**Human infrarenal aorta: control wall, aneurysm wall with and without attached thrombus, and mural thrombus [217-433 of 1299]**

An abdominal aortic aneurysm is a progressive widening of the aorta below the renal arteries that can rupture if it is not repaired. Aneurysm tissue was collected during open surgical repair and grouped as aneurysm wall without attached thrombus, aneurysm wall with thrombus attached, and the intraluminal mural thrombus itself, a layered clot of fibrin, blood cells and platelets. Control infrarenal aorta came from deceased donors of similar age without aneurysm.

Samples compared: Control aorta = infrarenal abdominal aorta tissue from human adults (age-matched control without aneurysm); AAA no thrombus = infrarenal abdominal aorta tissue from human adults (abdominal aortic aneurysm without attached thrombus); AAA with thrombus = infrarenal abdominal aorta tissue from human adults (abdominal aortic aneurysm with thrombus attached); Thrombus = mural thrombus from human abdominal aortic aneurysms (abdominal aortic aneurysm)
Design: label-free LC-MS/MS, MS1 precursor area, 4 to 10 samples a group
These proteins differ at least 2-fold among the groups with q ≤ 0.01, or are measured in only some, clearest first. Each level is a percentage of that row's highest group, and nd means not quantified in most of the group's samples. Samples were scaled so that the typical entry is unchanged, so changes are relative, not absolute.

Protein phosphatase 1F (PPM1F) | Control aorta = 4, AAA no thrombus = 11, AAA with thrombus = 100, Thrombus = 65
Prostaglandin G/H synthase 1 (PTGS1) | Control aorta = 4, AAA no thrombus = 18, AAA with thrombus = 29, Thrombus = 100
Platelet endothelial cell adhesion molecule (PECAM1) | Control aorta = 6, AAA no thrombus = 29, AAA with thrombus = 30, Thrombus = 100
P-selectin (SELP) | Control aorta = nd, AAA no thrombus = 6, AAA with thrombus = nd, Thrombus = 100
Alpha-2-HS-glycoprotein (AHSG) | Control aorta = 3, AAA no thrombus = 10, AAA with thrombus = 100, Thrombus = 87
Transthyretin (TTR) | Control aorta = 3, AAA no thrombus = 15, AAA with thrombus = 80, Thrombus = 100
Immunoglobulin lambda-like polypeptide 5 (IGLL5) | Control aorta = 3, AAA no thrombus = 8, AAA with thrombus = 100, Thrombus = 61
Heme oxygenase 1 (HMOX1) | Control aorta = 4, AAA no thrombus = 44, AAA with thrombus = 66, Thrombus = 100
Plastin-3 (PLS3) | Control aorta = 100, AAA no thrombus = 18, AAA with thrombus = 19, Thrombus = 10
Cadherin-13 (CDH13) | Control aorta = 100, AAA no thrombus = 12, AAA with thrombus = 25, Thrombus = 6
Apolipoprotein E (APOE) | Control aorta = 4, AAA no thrombus = 5, AAA with thrombus = 100, Thrombus = 30
Stomatin (STOM) | Control aorta = 9, AAA no thrombus = 18, AAA with thrombus = 29, Thrombus = 100
Protein phosphatase 1B (PPM1B) | Control aorta = 13, AAA no thrombus = 4, AAA with thrombus = nd, Thrombus = 100
Plasma protease C1 inhibitor (SERPING1) | Control aorta = 4, AAA no thrombus = 10, AAA with thrombus = 87, Thrombus = 100
F-box only protein 7 (FBXO7) | Control aorta = 4, AAA no thrombus = 44, AAA with thrombus = 51, Thrombus = 100
Nuclear pore membrane glycoprotein 210-like (NUP210L) | Control aorta = 4, AAA no thrombus = 6, AAA with thrombus = 100, Thrombus = 29
Filamin A-interacting protein 1-like (FILIP1L) | Control aorta = 100, AAA no thrombus = 5, AAA with thrombus = nd, Thrombus = nd
Immunoglobulin kappa variable 3-20 (IGKV3-20) | Control aorta = 4, AAA no thrombus = 11, AAA with thrombus = 98, Thrombus = 100
Epoxide hydrolase 1 (EPHX1) | Control aorta = 53, AAA no thrombus = 100, AAA with thrombus = 13, Thrombus = 5
PDZ and LIM domain protein 4 (PDLIM4) | Control aorta = 100, AAA no thrombus = 18, AAA with thrombus = 8, Thrombus = 13
Heterogeneous nuclear ribonucleoprotein A3 (HNRNPA3) | Control aorta = 73, AAA no thrombus = 100, AAA with thrombus = 47, Thrombus = 6
Large ribosomal subunit protein eL6 (RPL6) | Control aorta = 57, AAA no thrombus = 100, AAA with thrombus = 6, Thrombus = 4
Histone H2A.Z (H2AZ1) | Control aorta = 3, AAA no thrombus = 100, AAA with thrombus = 6, Thrombus = 17
Dynein light chain roadblock-type 1 (DYNLRB1) | Control aorta = 100, AAA no thrombus = 49, AAA with thrombus = 16, Thrombus = 7
Large ribosomal subunit protein uL15 (RPL27A) | Control aorta = 10, AAA no thrombus = 41, AAA with thrombus = 64, Thrombus = 100
Hexokinase-3 (HK3) | Control aorta = 4, AAA no thrombus = 59, AAA with thrombus = 78, Thrombus = 100
Immunoglobulin heavy constant gamma 1 (IGHG1) | Control aorta = 3, AAA no thrombus = 11, AAA with thrombus = 86, Thrombus = 100
Immunoglobulin kappa variable 2D-28 (IGKV2D-28) | Control aorta = 4, AAA no thrombus = 9, AAA with thrombus = 100, Thrombus = 82
Small ribosomal subunit protein uS2 (RPSA) | Control aorta = 62, AAA no thrombus = 100, AAA with thrombus = 64, Thrombus = 11
NADPH oxidase 2 (CYBB) | Control aorta = 10, AAA no thrombus = 100, AAA with thrombus = 27, Thrombus = 72
Protein NDRG1 (NDRG1) | Control aorta = 100, AAA no thrombus = 52, AAA with thrombus = 59, Thrombus = 11
Perilipin-2 (PLIN2) | Control aorta = 3, AAA no thrombus = 16, AAA with thrombus = 100, Thrombus = 66
Large ribosomal subunit protein uL1 (RPL10A) | Control aorta = 53, AAA no thrombus = 100, AAA with thrombus = 34, Thrombus = 8
Dysferlin (DYSF) | Control aorta = 4, AAA no thrombus = 25, AAA with thrombus = 100, Thrombus = 74
Small ribosomal subunit protein eS1 (RPS3A) | Control aorta = 47, AAA no thrombus = 100, AAA with thrombus = 9, Thrombus = 6
Neurofilament light polypeptide (NEFL) | Control aorta = 5, AAA no thrombus = 17, AAA with thrombus = 89, Thrombus = 100
Astrocytic phosphoprotein PEA-15 (PEA15) | Control aorta = 100, AAA no thrombus = 32, AAA with thrombus = 29, Thrombus = 3
2-oxoisovalerate dehydrogenase subunit alpha, mitochondrial (BCKDHA) | Control aorta = 4, AAA no thrombus = 38, AAA with thrombus = nd, Thrombus = 100
Pro-interleukin-16 (IL16) | Control aorta = 7, AAA no thrombus = 100, AAA with thrombus = nd, Thrombus = nd
Small ribosomal subunit protein uS10 (RPS20) | Control aorta = 63, AAA no thrombus = 100, AAA with thrombus = 26, Thrombus = 9
Core histone macro-H2A.1 (MACROH2A1) | Control aorta = 4, AAA no thrombus = 100, AAA with thrombus = 7, Thrombus = 28
Sarcoplasmic/endoplasmic reticulum calcium ATPase 3 (ATP2A3) | Control aorta = 3, AAA no thrombus = 23, AAA with thrombus = 17, Thrombus = 100
Transmembrane protein 43 (TMEM43) | Control aorta = 100, AAA no thrombus = 63, AAA with thrombus = 15, Thrombus = 9
Fibrinogen gamma chain (FGG) | Control aorta = 4, AAA no thrombus = 13, AAA with thrombus = 83, Thrombus = 100
Cysteine and glycine-rich protein 2 (CSRP2) | Control aorta = 100, AAA no thrombus = 6, AAA with thrombus = 15, Thrombus = nd
Small ribosomal subunit protein uS3 (RPS3) | Control aorta = 50, AAA no thrombus = 100, AAA with thrombus = 26, Thrombus = 5
Histone H2A type 2-B (H2AC21) | Control aorta = 6, AAA no thrombus = 100, AAA with thrombus = 4, Thrombus = 31
Versican core protein (VCAN) | Control aorta = 100, AAA no thrombus = 14, AAA with thrombus = 12, Thrombus = 7
Ferritin heavy chain (FTH1) | Control aorta = 7, AAA no thrombus = 100, AAA with thrombus = 36, Thrombus = 88
Ficolin-2 (FCN2) | Control aorta = 2, AAA no thrombus = nd, AAA with thrombus = 100, Thrombus = 42
X-ray repair cross-complementing protein 6 (XRCC6) | Control aorta = 77, AAA no thrombus = 100, AAA with thrombus = 19, Thrombus = 7
Ubiquitin-associated domain-containing protein 1 (UBAC1) | Control aorta = 4, AAA no thrombus = 16, AAA with thrombus = 24, Thrombus = 100
Serine/arginine-rich-splicing factor 1 (SRSF1) | Control aorta = 50, AAA no thrombus = 100, AAA with thrombus = 27, Thrombus = 6
D-3-phosphoglycerate dehydrogenase (PHGDH) | Control aorta = 100, AAA no thrombus = 15, AAA with thrombus = 15, Thrombus = 6
Complement component C7 (C7) | Control aorta = 5, AAA no thrombus = 8, AAA with thrombus = 100, Thrombus = 33
Collagen alpha-1(XII) chain (COL12A1) | Control aorta = 31, AAA no thrombus = 100, AAA with thrombus = 49, Thrombus = 7
Transport and Golgi organization protein 2 homolog (TANGO2) | Control aorta = 9, AAA no thrombus = 31, AAA with thrombus = 63, Thrombus = 100
Protein unc-13 homolog D (UNC13D) | Control aorta = 5, AAA no thrombus = 21, AAA with thrombus = 28, Thrombus = 100
Guanine nucleotide-binding protein G(s) subunit alpha isoforms XLas (GNAS) | Control aorta = 100, AAA no thrombus = 40, AAA with thrombus = 30, Thrombus = 11
Inositol 1,4,5-triphosphate receptor associated 1 (IRAG1) | Control aorta = 100, AAA no thrombus = 8, AAA with thrombus = 10, Thrombus = 31
Matrix metalloproteinase-9 (MMP9) | Control aorta = nd, AAA no thrombus = 13, AAA with thrombus = 17, Thrombus = 100
Basement membrane-specific heparan sulfate proteoglycan core protein (HSPG2) | Control aorta = 100, AAA no thrombus = 28, AAA with thrombus = 29, Thrombus = 11
Collagen alpha-1(XVIII) chain (COL18A1) | Control aorta = 100, AAA no thrombus = 18, AAA with thrombus = 23, Thrombus = 8
Unconventional myosin-Id (MYO1D) | Control aorta = 100, AAA no thrombus = 33, AAA with thrombus = 63, Thrombus = 7
Large ribosomal subunit protein eL15 (RPL15) | Control aorta = 46, AAA no thrombus = 100, AAA with thrombus = 34, Thrombus = 7
Lymphocyte-specific protein 1 (LSP1) | Control aorta = 7, AAA no thrombus = 100, AAA with thrombus = 45, Thrombus = 65
Immunoglobulin kappa variable 4-1 (IGKV4-1) | Control aorta = 4, AAA no thrombus = 7, AAA with thrombus = 100, Thrombus = 96
HLA class II histocompatibility antigen gamma chain (CD74) | Control aorta = 6, AAA no thrombus = 100, AAA with thrombus = 48, Thrombus = 15
Small ribosomal subunit protein eS8 (RPS8) | Control aorta = 41, AAA no thrombus = 100, AAA with thrombus = 53, Thrombus = 9
Latent-transforming growth factor beta-binding protein 2 (LTBP2) | Control aorta = 100, AAA no thrombus = 24, AAA with thrombus = 18, Thrombus = 5
Immunoglobulin kappa constant (IGKC) | Control aorta = 5, AAA no thrombus = 10, AAA with thrombus = 100, Thrombus = 98
Atlastin-3 (ATL3) | Control aorta = 100, AAA no thrombus = 51, AAA with thrombus = 28, Thrombus = 7
Platelet glycoprotein IX (GP9) | Control aorta = nd, AAA no thrombus = 3, AAA with thrombus = nd, Thrombus = 100
Tyrosine-protein phosphatase non-receptor type 6 (PTPN6) | Control aorta = 8, AAA no thrombus = 100, AAA with thrombus = 26, Thrombus = 68
Tensin-2 (TNS2) | Control aorta = 100, AAA no thrombus = 9, AAA with thrombus = nd, Thrombus = nd
CD166 antigen (ALCAM) | Control aorta = 100, AAA no thrombus = 12, AAA with thrombus = 8, Thrombus = 8
Glycophorin-C (GYPC) | Control aorta = 5, AAA no thrombus = 8, AAA with thrombus = nd, Thrombus = 100
Apolipoprotein D (APOD) | Control aorta = 2, AAA no thrombus = 8, AAA with thrombus = 100, Thrombus = 84
cGMP-specific 3',5'-cyclic phosphodiesterase (PDE5A) | Control aorta = 27, AAA no thrombus = 4, AAA with thrombus = 100, Thrombus = 49
Albumin (ALB) | Control aorta = 4, AAA no thrombus = 11, AAA with thrombus = 64, Thrombus = 100
Chitotriosidase-1 (CHIT1) | Control aorta = 3, AAA no thrombus = 15, AAA with thrombus = 100, Thrombus = nd
Delta-sarcoglycan (SGCD) | Control aorta = 100, AAA no thrombus = 7, AAA with thrombus = 46, Thrombus = 46
Ras-related protein Rap-2c (RAP2C) | Control aorta = 13, AAA no thrombus = 29, AAA with thrombus = 67, Thrombus = 100
cAMP-dependent protein kinase type II-alpha regulatory subunit (PRKAR2A) | Control aorta = 8, AAA no thrombus = 12, AAA with thrombus = 44, Thrombus = 100
Filamin-A (FLNA) | Control aorta = 100, AAA no thrombus = 18, AAA with thrombus = 10, Thrombus = 24
Dihydropyrimidinase-related protein 2 (DPYSL2) | Control aorta = 100, AAA no thrombus = 53, AAA with thrombus = 27, Thrombus = 13
von Willebrand factor (VWF) | Control aorta = 5, AAA no thrombus = 34, AAA with thrombus = 63, Thrombus = 100
Biotinidase (BTD) | Control aorta = 4, AAA no thrombus = 7, AAA with thrombus = 100, Thrombus = 54
Corticosteroid-binding globulin (SERPINA6) | Control aorta = 3, AAA no thrombus = 9, AAA with thrombus = 100, Thrombus = 91
Membrane-associated progesterone receptor component 2 (PGRMC2) | Control aorta = 100, AAA no thrombus = 57, AAA with thrombus = 12, Thrombus = 10
Collagen alpha-1(VI) chain (COL6A1) | Control aorta = 43, AAA no thrombus = 100, AAA with thrombus = 34, Thrombus = 5
Protein APOC4-APOC2 (APOC4-APOC2) | Control aorta = 2, AAA no thrombus = 5, AAA with thrombus = 100, Thrombus = 79
Gap junction alpha-1 protein (GJA1) | Control aorta = 100, AAA no thrombus = 5, AAA with thrombus = 26, Thrombus = 22
Large ribosomal subunit protein eL38 (RPL38) | Control aorta = 74, AAA no thrombus = 100, AAA with thrombus = 83, Thrombus = 9
Complement component C6 (C6) | Control aorta = 4, AAA no thrombus = 8, AAA with thrombus = 100, Thrombus = 49
Phospholipase B-like 1 (PLBD1) | Control aorta = 3, AAA no thrombus = 31, AAA with thrombus = 28, Thrombus = 100
Platelet glycoprotein Ib alpha chain (GP1BA) | Control aorta = nd, AAA no thrombus = 6, AAA with thrombus = 15, Thrombus = 100
Coagulation factor VII (F7) | Control aorta = 4, AAA no thrombus = 8, AAA with thrombus = 100, Thrombus = 51
Nuclear ubiquitous casein and cyclin-dependent kinase substrate 1 (NUCKS1) | Control aorta = 100, AAA no thrombus = 41, AAA with thrombus = 47, Thrombus = 13
Alpha-1B-glycoprotein (A1BG) | Control aorta = 3, AAA no thrombus = 12, AAA with thrombus = 100, Thrombus = 96
Membrane-associated progesterone receptor component 1 (PGRMC1) | Control aorta = 100, AAA no thrombus = 42, AAA with thrombus = 22, Thrombus = 9
Bactericidal permeability-increasing protein (BPI) | Control aorta = 6, AAA no thrombus = 57, AAA with thrombus = 100, Thrombus = 97
Attractin (ATRN) | Control aorta = nd, AAA no thrombus = 5, AAA with thrombus = 100, Thrombus = 89
Splicing factor 3B subunit 1 (SF3B1) | Control aorta = 3, AAA no thrombus = 17, AAA with thrombus = 100, Thrombus = 50
BAG family molecular chaperone regulator 3 (BAG3) | Control aorta = 100, AAA no thrombus = 8, AAA with thrombus = nd, Thrombus = nd
V-set and immunoglobulin domain-containing protein 4 (VSIG4) | Control aorta = 8, AAA no thrombus = 12, AAA with thrombus = 75, Thrombus = 100
General vesicular transport factor p115 (USO1) | Control aorta = 97, AAA no thrombus = 100, AAA with thrombus = 12, Thrombus = 9
Complement C4-B (C4B) | Control aorta = 3, AAA no thrombus = 7, AAA with thrombus = 100, Thrombus = 69
Plastin-2 (LCP1) | Control aorta = 14, AAA no thrombus = 100, AAA with thrombus = 85, Thrombus = 91
Voltage-dependent anion-selective channel protein 3 (VDAC3) | Control aorta = 12, AAA no thrombus = 59, AAA with thrombus = 21, Thrombus = 100
Myosin-10 (MYH10) | Control aorta = 100, AAA no thrombus = 14, AAA with thrombus = 39, Thrombus = 37
Collagen alpha-1(I) chain (COL1A1) | Control aorta = 86, AAA no thrombus = 100, AAA with thrombus = 43, Thrombus = 4
Latexin (LXN) | Control aorta = 11, AAA no thrombus = 46, AAA with thrombus = 40, Thrombus = 100
Sepiapterin reductase (SPR) | Control aorta = 100, AAA no thrombus = 44, AAA with thrombus = 32, Thrombus = 7
Inter-alpha-trypsin inhibitor heavy chain H1 (ITIH1) | Control aorta = 3, AAA no thrombus = 10, AAA with thrombus = 100, Thrombus = 76
Coagulation factor XII (F12) | Control aorta = 7, AAA no thrombus = 7, AAA with thrombus = 100, Thrombus = 69
3-hydroxyanthranilate 3,4-dioxygenase (HAAO) | Control aorta = 100, AAA no thrombus = 8, AAA with thrombus = 45, Thrombus = 22
DNA repair nuclease/redox regulator APEX1 (APEX1) | Control aorta = 45, AAA no thrombus = 100, AAA with thrombus = 51, Thrombus = 9
Alpha-N-acetylgalactosaminidase (NAGA) | Control aorta = 100, AAA no thrombus = 9, AAA with thrombus = 12, Thrombus = nd
Transgelin-2 (TAGLN2) | Control aorta = 100, AAA no thrombus = 12, AAA with thrombus = 21, Thrombus = 18
Supervillin (SVIL) | Control aorta = 100, AAA no thrombus = 7, AAA with thrombus = 26, Thrombus = 36
Septin-11 (SEPTIN11) | Control aorta = 100, AAA no thrombus = 80, AAA with thrombus = 7, Thrombus = 26
Kallistatin (SERPINA4) | Control aorta = 10, AAA no thrombus = 7, AAA with thrombus = 100, Thrombus = 58
60S ribosomal protein L18 (RPL18) | Control aorta = 44, AAA no thrombus = 100, AAA with thrombus = 18, Thrombus = 5
6-phosphogluconate dehydrogenase, decarboxylating (PGD) | Control aorta = 13, AAA no thrombus = 37, AAA with thrombus = 41, Thrombus = 100
Phosphoglucomutase-1 (PGM1) | Control aorta = 100, AAA no thrombus = 18, AAA with thrombus = 27, Thrombus = 18
Myosin light chain kinase, smooth muscle (MYLK) | Control aorta = 100, AAA no thrombus = 25, AAA with thrombus = 11, Thrombus = 11
Serpin H1 (SERPINH1) | Control aorta = 58, AAA no thrombus = 100, AAA with thrombus = 42, Thrombus = 6
N-acetylmuramoyl-L-alanine amidase (PGLYRP2) | Control aorta = 9, AAA no thrombus = 6, AAA with thrombus = 100, Thrombus = 44
Adapter molecule crk (CRK) | Control aorta = 100, AAA no thrombus = 37, AAA with thrombus = 19, Thrombus = 9
Acetyl-CoA acetyltransferase, mitochondrial (ACAT1) | Control aorta = 38, AAA no thrombus = 100, AAA with thrombus = 27, Thrombus = 6
Complement component C8 beta chain (C8B) | Control aorta = 6, AAA no thrombus = 9, AAA with thrombus = 100, Thrombus = 39
Hepatocyte growth factor-like protein alpha chain (MST1) | Control aorta = 7, AAA no thrombus = 6, AAA with thrombus = 100, Thrombus = 30
RNA transcription, translation and transport factor protein (RTRAF) | Control aorta = 100, AAA no thrombus = 83, AAA with thrombus = 33, Thrombus = 12
Transmembrane glycoprotein NMB (GPNMB) | Control aorta = 8, AAA no thrombus = 28, AAA with thrombus = 100, Thrombus = 29
Protein phosphatase 1G (PPM1G) | Control aorta = 66, AAA no thrombus = 100, AAA with thrombus = 28, Thrombus = 4
Small ribosomal subunit protein uS4 (RPS9) | Control aorta = 34, AAA no thrombus = 100, AAA with thrombus = 22, Thrombus = 8
cGMP-dependent protein kinase 1 (PRKG1) | Control aorta = 100, AAA no thrombus = 9, AAA with thrombus = 9, Thrombus = 11
Integrin alpha-8 (ITGA8) | Control aorta = 100, AAA no thrombus = 5, AAA with thrombus = 17, Thrombus = 9
Junctional adhesion molecule C (JAM3) | Control aorta = 69, AAA no thrombus = 12, AAA with thrombus = nd, Thrombus = 100
Proteoglycan 4 (PRG4) | Control aorta = 7, AAA no thrombus = 5, AAA with thrombus = 58, Thrombus = 100
Cytoplasmic FMR1-interacting protein 1 (CYFIP1) | Control aorta = 4, AAA no thrombus = 10, AAA with thrombus = 74, Thrombus = 100
Serine protease HTRA1 (HTRA1) | Control aorta = 100, AAA no thrombus = 47, AAA with thrombus = 45, Thrombus = 6
Heterogeneous nuclear ribonucleoprotein H3 (HNRNPH3) | Control aorta = 71, AAA no thrombus = 100, AAA with thrombus = 43, Thrombus = 13
Four and a half LIM domains protein 3 (FHL3) | Control aorta = 100, AAA no thrombus = 6, AAA with thrombus = 37, Thrombus = 25
Matrix-remodeling-associated protein 7 (MXRA7) | Control aorta = 100, AAA no thrombus = 30, AAA with thrombus = 13, Thrombus = nd
Coiled-coil-helix-coiled-coil-helix domain-containing protein 3, mitochondrial (CHCHD3) | Control aorta = 58, AAA no thrombus = 100, AAA with thrombus = 38, Thrombus = 9
Cofilin-2 (CFL2) | Control aorta = 100, AAA no thrombus = 15, AAA with thrombus = 12, Thrombus = 10
Enoyl-CoA hydratase, mitochondrial (ECHS1) | Control aorta = 100, AAA no thrombus = 94, AAA with thrombus = 15, Thrombus = 13
Nucleoprotein TPR (TPR) | Control aorta = 3, AAA no thrombus = 14, AAA with thrombus = 100, Thrombus = nd
Immunoglobulin heavy constant delta (IGHD) | Control aorta = 3, AAA no thrombus = 5, AAA with thrombus = 47, Thrombus = 100
Complement component C9 (C9) | Control aorta = 4, AAA no thrombus = 9, AAA with thrombus = 100, Thrombus = 30
Very-long-chain 3-oxoacyl-CoA reductase (HSD17B12) | Control aorta = 100, AAA no thrombus = 65, AAA with thrombus = 16, Thrombus = 12
Complement factor H (CFH) | Control aorta = 6, AAA no thrombus = 9, AAA with thrombus = 100, Thrombus = 89
Aggrecan core protein (ACAN) | Control aorta = 100, AAA no thrombus = 7, AAA with thrombus = 36, Thrombus = 18
Ester hydrolase C11orf54 (C11orf54) | Control aorta = 100, AAA no thrombus = 8, AAA with thrombus = 10, Thrombus = 16
Tyrosine-protein kinase Lyn (LYN) | Control aorta = 9, AAA no thrombus = 69, AAA with thrombus = nd, Thrombus = 100
Nexilin (NEXN) | Control aorta = 100, AAA no thrombus = 10, AAA with thrombus = 15, Thrombus = 34
Neutrophil defensin 1 (DEFA1) | Control aorta = 5, AAA no thrombus = 100, AAA with thrombus = nd, Thrombus = 65
Angiotensinogen (AGT) | Control aorta = 4, AAA no thrombus = 11, AAA with thrombus = 80, Thrombus = 100
Copper chaperone for superoxide dismutase (CCS) | Control aorta = 14, AAA no thrombus = 31, AAA with thrombus = 56, Thrombus = 100
Thimet oligopeptidase (THOP1) | Control aorta = 10, AAA no thrombus = 17, AAA with thrombus = 25, Thrombus = 100
Serine/threonine-protein phosphatase PP1-beta catalytic subunit (PPP1CB) | Control aorta = 100, AAA no thrombus = 53, AAA with thrombus = 81, Thrombus = 14
Aminopeptidase N (ANPEP) | Control aorta = 8, AAA no thrombus = 94, AAA with thrombus = 100, Thrombus = 80
Serotransferrin (TF) | Control aorta = 6, AAA no thrombus = 10, AAA with thrombus = 74, Thrombus = 100
Zyxin (ZYX) | Control aorta = 100, AAA no thrombus = 12, AAA with thrombus = 17, Thrombus = 14
Choline transporter-like protein 2 (SLC44A2) | Control aorta = 9, AAA no thrombus = 5, AAA with thrombus = 100, Thrombus = 49
Thymosin alpha-1 (PTMA) | Control aorta = 74, AAA no thrombus = 100, AAA with thrombus = 35, Thrombus = 11
Prefoldin subunit 5 (PFDN5) | Control aorta = 42, AAA no thrombus = 21, AAA with thrombus = 100, Thrombus = 9
Desmin (DES) | Control aorta = 29, AAA no thrombus = 100, AAA with thrombus = 12, Thrombus = 5
Immunoglobulin kappa variable 1-5 (IGKV1-5) | Control aorta = 5, AAA no thrombus = 11, AAA with thrombus = 100, Thrombus = 97
Peptidyl-prolyl cis-trans isomerase FKBP11 (FKBP11) | Control aorta = 9, AAA no thrombus = 100, AAA with thrombus = nd, Thrombus = nd
Protein-L-isoaspartate(D-aspartate) O-methyltransferase (PCMT1) | Control aorta = 16, AAA no thrombus = 18, AAA with thrombus = 73, Thrombus = 100
Caveolae-associated protein 2 (CAVIN2) | Control aorta = 15, AAA no thrombus = 39, AAA with thrombus = 16, Thrombus = 100
Grancalcin (GCA) | Control aorta = 3, AAA no thrombus = 20, AAA with thrombus = nd, Thrombus = 100
cAMP-dependent protein kinase type II-beta regulatory subunit (PRKAR2B) | Control aorta = 9, AAA no thrombus = nd, AAA with thrombus = 100, Thrombus = 41
Galectin-1 (LGALS1) | Control aorta = 100, AAA no thrombus = 37, AAA with thrombus = 31, Thrombus = 9
Adenylosuccinate synthetase isozyme 1 (ADSS1) | Control aorta = 100, AAA no thrombus = 5, AAA with thrombus = nd, Thrombus = nd
Spectrin alpha chain, non-erythrocytic 1 (SPTAN1) | Control aorta = 71, AAA no thrombus = 100, AAA with thrombus = 17, Thrombus = 13
Myosin regulatory light polypeptide 9 (MYL9) | Control aorta = 100, AAA no thrombus = 24, AAA with thrombus = 15, Thrombus = 25
Charged multivesicular body protein 6 (CHMP6) | Control aorta = 10, AAA no thrombus = 10, AAA with thrombus = nd, Thrombus = 100
Apolipoprotein A-IV (APOA4) | Control aorta = 4, AAA no thrombus = 13, AAA with thrombus = 89, Thrombus = 100
Acylamino-acid-releasing enzyme (APEH) | Control aorta = 12, AAA no thrombus = 41, AAA with thrombus = 41, Thrombus = 100
Ubiquitin carboxyl-terminal hydrolase 15 (USP15) | Control aorta = 11, AAA no thrombus = 19, AAA with thrombus = 41, Thrombus = 100
Plectin (PLEC) | Control aorta = 41, AAA no thrombus = 100, AAA with thrombus = 42, Thrombus = 11
Tensin-1 (TNS1) | Control aorta = 100, AAA no thrombus = 18, AAA with thrombus = 17, Thrombus = 13
Phosphatidylethanolamine-binding protein 1 (PEBP1) | Control aorta = 100, AAA no thrombus = 30, AAA with thrombus = 21, Thrombus = 13
Calpain-2 catalytic subunit (CAPN2) | Control aorta = 100, AAA no thrombus = 41, AAA with thrombus = 21, Thrombus = 12
Complement factor I light chain (CFI) | Control aorta = 7, AAA no thrombus = 7, AAA with thrombus = 100, Thrombus = 72
Selenoprotein P (SELENOP) | Control aorta = 6, AAA no thrombus = 7, AAA with thrombus = 100, Thrombus = 72
Acyl carrier protein, mitochondrial (NDUFAB1) | Control aorta = 6, AAA no thrombus = 18, AAA with thrombus = 100, Thrombus = 55
Vinexin (SORBS3) | Control aorta = 100, AAA no thrombus = 26, AAA with thrombus = 20, Thrombus = 18
Guanylate-binding protein 2 (GBP2) | Control aorta = 100, AAA no thrombus = 76, AAA with thrombus = 60, Thrombus = 11
Protein Z-dependent protease inhibitor (SERPINA10) | Control aorta = 5, AAA no thrombus = 10, AAA with thrombus = 100, Thrombus = 41
Microtubule-associated protein 1B (MAP1B) | Control aorta = 100, AAA no thrombus = 16, AAA with thrombus = 42, Thrombus = 19
Microtubule-actin cross-linking factor 1, isoforms 1/2/3/5 (MACF1) | Control aorta = 10, AAA no thrombus = 13, AAA with thrombus = 18, Thrombus = 100
EH domain-containing protein 3 (EHD3) | Control aorta = 100, AAA no thrombus = 5, AAA with thrombus = 6, Thrombus = 36
Vitronectin (VTN) | Control aorta = 4, AAA no thrombus = 12, AAA with thrombus = 100, Thrombus = 29
DNA-dependent protein kinase catalytic subunit (PRKDC) | Control aorta = 25, AAA no thrombus = 100, AAA with thrombus = 55, Thrombus = 12
LIM and SH3 domain protein 1 (LASP1) | Control aorta = 100, AAA no thrombus = 23, AAA with thrombus = 25, Thrombus = 16
26S proteasome non-ATPase regulatory subunit 4 (PSMD4) | Control aorta = 69, AAA no thrombus = 100, AAA with thrombus = 13, Thrombus = nd
Polyunsaturated fatty acid 5-lipoxygenase (ALOX5) | Control aorta = 8, AAA no thrombus = 76, AAA with thrombus = 34, Thrombus = 100
Vinculin (VCL) | Control aorta = 100, AAA no thrombus = 21, AAA with thrombus = 13, Thrombus = 57
Transcriptional coactivator YAP1 (YAP1) | Control aorta = 100, AAA no thrombus = 8, AAA with thrombus = 18, Thrombus = nd
Serine/threonine-protein phosphatase 2A 65 kDa regulatory subunit A alpha isoform (PPP2R1A) | Control aorta = 14, AAA no thrombus = 18, AAA with thrombus = 100, Thrombus = 57
Tenascin (TNC) | Control aorta = 8, AAA no thrombus = 100, AAA with thrombus = 92, Thrombus = 14
Beta-2-glycoprotein 1 (APOH) | Control aorta = 6, AAA no thrombus = 14, AAA with thrombus = 100, Thrombus = 58
Leucine-rich repeat-containing protein 25 (LRRC25) | Control aorta = 10, AAA no thrombus = 72, AAA with thrombus = 77, Thrombus = 100
Dynactin subunit 1 (DCTN1) | Control aorta = 100, AAA no thrombus = 54, AAA with thrombus = 14, Thrombus = 25
Alpha-1-acid glycoprotein 2 (ORM2) | Control aorta = 4, AAA no thrombus = 11, AAA with thrombus = 100, Thrombus = 87
Large ribosomal subunit protein uL10 (RPLP0) | Control aorta = 58, AAA no thrombus = 100, AAA with thrombus = 39, Thrombus = 14
Insulin-like growth factor-binding protein 6 (IGFBP6) | Control aorta = 100, AAA no thrombus = 9, AAA with thrombus = 74, Thrombus = 66
Alpha-1-acid glycoprotein 1 (ORM1) | Control aorta = 5, AAA no thrombus = 11, AAA with thrombus = 87, Thrombus = 100
Four and a half LIM domains protein 2 (FHL2) | Control aorta = 10, AAA no thrombus = 5, AAA with thrombus = 100, Thrombus = 62
Glutathione S-transferase Mu 2 (GSTM2) | Control aorta = 100, AAA no thrombus = 27, AAA with thrombus = 43, Thrombus = 12
Tropomyosin alpha-4 chain (TPM4) | Control aorta = 100, AAA no thrombus = 24, AAA with thrombus = 12, Thrombus = 17
Sorbin and SH3 domain-containing protein 2 (SORBS2) | Control aorta = 100, AAA no thrombus = 12, AAA with thrombus = 20, Thrombus = 10